Anionic lipids in human iPSC-derived microglia with GBA1 knockout or the E326K variant

Microglia-like cells were differentiated from human iPSCs that were wild type, gene-edited to knock out GBA1, or edited to carry the Parkinson's-risk variant E326K. GBA1 encodes glucocerebrosidase, the lysosomal enzyme that breaks down glucosylceramide. E326K reduces the enzyme's delivery to lysosomes by weakening its binding to the receptor LIMP2. Contrary to its usual view as a mild variant, in this study E326K produced greater deficits in Parkinson's-relevant lysosomal and mitochondrial pathways than severe GBA1 loss of function. Whole cells were profiled with a targeted negative-ion LC-MS/MS lipid panel.

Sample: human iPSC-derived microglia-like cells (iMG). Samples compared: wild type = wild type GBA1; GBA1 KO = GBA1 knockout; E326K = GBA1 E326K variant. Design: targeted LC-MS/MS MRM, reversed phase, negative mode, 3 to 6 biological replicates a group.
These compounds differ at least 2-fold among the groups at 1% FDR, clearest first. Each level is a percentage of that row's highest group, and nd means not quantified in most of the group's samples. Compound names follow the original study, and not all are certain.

| compound | wild type | GBA1 KO | E326K |
| --- | --- | --- | --- |
| BMP 18:1_18:1 | 100 | 22 | 62 |
| BMP 16:0_18:1 | 70 | 31 | 100 |
| PE P-16:0/22:6 | 33 | 100 | 98 |
| PE P-18:0/20:4 | 36 | 100 | 48 |
| LPG 18:1 | 100 | 48 | 99 |
| PE O-18:0/20:4 | 34 | 100 | 56 |
| Hemi-BMP 18:1_18:1_18:1 | 100 | 34 | 34 |
| PE P-18:0/18:2 | 33 | 100 | 40 |
| PG 18:0_18:1 | 43 | 100 | 53 |
| PS 18:1_18:1 | 100 | 44 | 46 |

BMP 18:1_18:1 and hemi-BMP 18:1_18:1_18:1, lipids of late endosomes and lysosomes, were highest in wild-type cells. BMP 18:1_18:1 was lowest in knockout cells, while hemi-BMP was equally low in knockout and E326K cells. Several ether and plasmalogen PE species peaked in the knockout. Replicates are repeat cultures of edited cell lines rather than independent donors.